Title: Human SKBR3 breast cancer cell proteome after 24 h in cysteine-free, complete or cysteine-excess medium

SKBR3 breast cancer cells were cultured for 24 h without cysteine, in complete medium, or with a tenfold excess of cysteine, and whole-cell proteomes were measured. Cysteine availability controls the stability of the ubiquitin ligase receptor LRRC58 and its substrate cysteine dioxygenase 1 (CDO1), the enzyme that starts cysteine catabolism. High extracellular cysteine can also autoxidise and impose oxidative stress.

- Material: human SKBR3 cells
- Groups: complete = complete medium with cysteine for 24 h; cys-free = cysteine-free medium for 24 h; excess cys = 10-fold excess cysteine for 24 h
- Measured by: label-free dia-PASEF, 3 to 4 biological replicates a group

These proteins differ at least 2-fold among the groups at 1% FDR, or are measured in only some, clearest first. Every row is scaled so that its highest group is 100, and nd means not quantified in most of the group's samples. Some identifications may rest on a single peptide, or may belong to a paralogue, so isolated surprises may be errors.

- SDCBP2: complete = 5, cys-free = 9, excess cys = 100
- CHCHD2: complete = 25, cys-free = 13, excess cys = 100
- MT2A: complete = 43, cys-free = 100, excess cys = 3
- GLRX: complete = 21, cys-free = 18, excess cys = 100
- FAM25A/FAM25C/FAM25G: complete = 21, cys-free = 15, excess cys = 100
- AGR2: complete = 39, cys-free = 21, excess cys = 100
- DUSP4: complete = 11, cys-free = nd, excess cys = 100
- MZB1: complete = 28, cys-free = 25, excess cys = 100
- EFEMP1: complete = 100, cys-free = 30, excess cys = 43
- SRXN1: complete = 30, cys-free = 34, excess cys = 100
- TGFB3: complete = 100, cys-free = 89, excess cys = 21
- ELAPOR1: complete = 86, cys-free = 100, excess cys = 15
- ZNF629: complete = 93, cys-free = 100, excess cys = 25
- MTCL2: complete = 100, cys-free = 85, excess cys = 32
- GLS: complete = 25, cys-free = 17, excess cys = 100
- COA4: complete = 42, cys-free = 100, excess cys = 28
- UBR7: complete = 100, cys-free = 81, excess cys = 33
- CXXC5: complete = 98, cys-free = 100, excess cys = 30
- TFF3: complete = 94, cys-free = 100, excess cys = 30
- CEBPB: complete = 39, cys-free = 35, excess cys = 100
- IFRD1: complete = 17, cys-free = 75, excess cys = 100
- RBPMS: complete = 100, cys-free = 90, excess cys = 36
- SPRY4: complete = 79, cys-free = 29, excess cys = 100
- SAMD1: complete = 100, cys-free = 68, excess cys = 30
- MLH1: complete = 86, cys-free = 100, excess cys = 27
- MEA1: complete = 61, cys-free = 34, excess cys = 100
- CENPF: complete = 100, cys-free = 81, excess cys = 35
- ASNS: complete = 35, cys-free = 99, excess cys = 100
- SLC30A1: complete = 53, cys-free = 100, excess cys = 16
- EEF2K: complete = 100, cys-free = 95, excess cys = 37
- ZWINT: complete = 100, cys-free = 48, excess cys = 28
- DSP: complete = 100, cys-free = 89, excess cys = 36
- NUSAP1: complete = 100, cys-free = 86, excess cys = 30
- RNF181: complete = 64, cys-free = 39, excess cys = 100
- BAG3: complete = 50, cys-free = 41, excess cys = 100
- TDRD1: complete = 100, cys-free = 36, excess cys = 58
- AAMDC: complete = 100, cys-free = 96, excess cys = 37
- LRP10: complete = 64, cys-free = 35, excess cys = 100
- FKBP14: complete = 42, cys-free = 29, excess cys = 100
- UNC93B1: complete = 100, cys-free = 79, excess cys = 19
- PCLAF: complete = 100, cys-free = 56, excess cys = 33
- TSC22D3: complete = 76, cys-free = 100, excess cys = 26
- ZNF446: complete = 100, cys-free = 83, excess cys = 25
- GLRX2: complete = 35, cys-free = 38, excess cys = 100
- ITPKC: complete = 43, cys-free = 39, excess cys = 100
- ZNF22: complete = 71, cys-free = 100, excess cys = 31
- TNFRSF12A: complete = 28, cys-free = 44, excess cys = 100
- SORL1: complete = 91, cys-free = 100, excess cys = 31
- BACH1: complete = 66, cys-free = 31, excess cys = 100
- CRACR2B: complete = 84, cys-free = 100, excess cys = 27
- KIFC1: complete = 100, cys-free = 70, excess cys = 32
- ZFAND5: complete = 49, cys-free = 37, excess cys = 100
- TMEM87B: complete = 65, cys-free = 100, excess cys = 35
- SERPINB8: complete = 32, cys-free = 32, excess cys = 100
- NAB2: complete = 29, cys-free = nd, excess cys = 100
- CTSZ: complete = 53, cys-free = 100, excess cys = 42
- RACGAP1: complete = 100, cys-free = 76, excess cys = 41
- CHCHD10: complete = 64, cys-free = 32, excess cys = 100
- CDKN2A: complete = 41, cys-free = 43, excess cys = 100
- ZC3H7A: complete = 100, cys-free = 91, excess cys = 37
- PSAT1: complete = 41, cys-free = 100, excess cys = 87
- ZNF574: complete = 100, cys-free = 97, excess cys = 40
- ARL15: complete = 25, cys-free = 34, excess cys = 100
- TOP2A: complete = 100, cys-free = 71, excess cys = 41
- SQSTM1: complete = 45, cys-free = 59, excess cys = 100
- ZNF24: complete = 72, cys-free = 100, excess cys = 38
- ANXA1: complete = 49, cys-free = 32, excess cys = 100
- RIOK3: complete = 41, cys-free = 50, excess cys = 100
- NOTCH2: complete = 93, cys-free = 100, excess cys = 45
- NEU1: complete = 64, cys-free = 37, excess cys = 100
- ECE1: complete = 100, cys-free = 89, excess cys = 25
- JUNB: complete = 45, cys-free = 42, excess cys = 100
- SFN: complete = 49, cys-free = 43, excess cys = 100
- MSRB2: complete = 95, cys-free = 100, excess cys = 46
- MKI67: complete = 100, cys-free = 74, excess cys = 49
- FDPS: complete = 42, cys-free = 44, excess cys = 100
- ITGB4: complete = 100, cys-free = 82, excess cys = 28
- PPT1: complete = 72, cys-free = 100, excess cys = 43
- ITGB5: complete = 100, cys-free = 88, excess cys = 40
- GATD1: complete = 52, cys-free = 43, excess cys = 100
- IMUP: complete = 86, cys-free = 34, excess cys = 100
- TPX2: complete = 100, cys-free = 75, excess cys = 47
- P4HA1: complete = 100, cys-free = 76, excess cys = 44
- MAFF: complete = 48, cys-free = 46, excess cys = 100
- ECT2: complete = 100, cys-free = 57, excess cys = 40
- ITGAV: complete = 77, cys-free = 100, excess cys = 41
- POGZ: complete = 100, cys-free = 87, excess cys = 45
- LARP4: complete = 62, cys-free = 47, excess cys = 100
- UFM1: complete = 43, cys-free = 37, excess cys = 100
- UBE2T: complete = 100, cys-free = 46, excess cys = 51
- PKIA: complete = 80, cys-free = 100, excess cys = 38
- BCAM: complete = 94, cys-free = 100, excess cys = 47
- SDCBP: complete = 36, cys-free = 51, excess cys = 100
- MCM4: complete = 100, cys-free = 85, excess cys = 44
- UBTF: complete = 100, cys-free = 99, excess cys = 47
- DNAJB4: complete = 48, cys-free = 48, excess cys = 100
- SLC39A10: complete = 53, cys-free = 37, excess cys = 100
- CASP2: complete = 100, cys-free = 49, excess cys = 37
- TRIM24: complete = 100, cys-free = 84, excess cys = 45
- KIF22: complete = 100, cys-free = 92, excess cys = 48
- CCDC97: complete = 49, cys-free = 48, excess cys = 100
- ZNF385A: complete = 99, cys-free = 100, excess cys = 47
- PARD6B: complete = 52, cys-free = 49, excess cys = 100
- UBE2D1/UBE2D4: complete = 57, cys-free = 41, excess cys = 100
- BCL10: complete = 44, cys-free = 49, excess cys = 100
- WBP2: complete = 51, cys-free = 46, excess cys = 100
- PKP4: complete = 91, cys-free = 100, excess cys = 48
- CTSL: complete = 41, cys-free = 84, excess cys = 100
- ERAL1: complete = 97, cys-free = 100, excess cys = 42
- ZFAND6: complete = 52, cys-free = 44, excess cys = 100
- KIAA1191: complete = 44, cys-free = 43, excess cys = 100
- NDUFS4: complete = 94, cys-free = 100, excess cys = 46
- ZKSCAN1: complete = 98, cys-free = 100, excess cys = 48
- ZNF706: complete = 84, cys-free = 41, excess cys = 100
- MCM6: complete = 100, cys-free = 89, excess cys = 47
- INCENP: complete = 100, cys-free = 89, excess cys = 48
- TMEM40: complete = 48, cys-free = 53, excess cys = 100
- TPRN: complete = 100, cys-free = 85, excess cys = 48
- PTTG1: complete = 100, cys-free = 59, excess cys = 37
- KAT7: complete = 88, cys-free = 100, excess cys = 48
- ZC3H8: complete = 82, cys-free = 100, excess cys = 45
- REPIN1: complete = 89, cys-free = 100, excess cys = 39
- HMMR: complete = 72, cys-free = 100, excess cys = 39
- AHR: complete = 51, cys-free = 46, excess cys = 100
- GMNN: complete = 100, cys-free = 52, excess cys = 47
- NDUFS6: complete = 100, cys-free = 85, excess cys = 48
- UBE2C: complete = 100, cys-free = 59, excess cys = 50
- AMOTL2: complete = 46, cys-free = 63, excess cys = 100
- CGGBP1: complete = 88, cys-free = 100, excess cys = 49
- KDM3B: complete = 100, cys-free = 87, excess cys = 50
- ERBB2: complete = 100, cys-free = 96, excess cys = 45
- CCDC88C: complete = 100, cys-free = 95, excess cys = 48
- NSD3: complete = 100, cys-free = 82, excess cys = 47
- FAM177A1: complete = 50, cys-free = 59, excess cys = 100
- CCDC186: complete = 53, cys-free = 48, excess cys = 100
- TIMP2: complete = 47, cys-free = 60, excess cys = 100
- CDCA2: complete = 100, cys-free = 81, excess cys = 49
- CPEB4: complete = 45, cys-free = 50, excess cys = 100
- ISCA2: complete = 100, cys-free = 98, excess cys = 50
- EHMT1: complete = 100, cys-free = 74, excess cys = 46
- FDX2: complete = 99, cys-free = 100, excess cys = 49
- NDUFA2: complete = 100, cys-free = 94, excess cys = 49
- IFT74: complete = 83, cys-free = 100, excess cys = 47
- MCM5: complete = 80, cys-free = 100, excess cys = 49
- GNB4: complete = 83, cys-free = 100, excess cys = 50
- ARID2: complete = 100, cys-free = 94, excess cys = 50
- MRTO4: complete = 60, cys-free = 50, excess cys = 100
- RBM4B: complete = 50, cys-free = 59, excess cys = 100

Redox enzymes such as sulfiredoxin SRXN1 and glutaredoxin GLRX, together with CHCHD2, are highest under cysteine excess, consistent with oxidative stress from surplus cysteine. Metallothionein MT2A peaks in cysteine-free medium and is lowest with excess cysteine. The amino acid stress targets ASNS and PSAT1 are raised in both altered media compared with complete medium.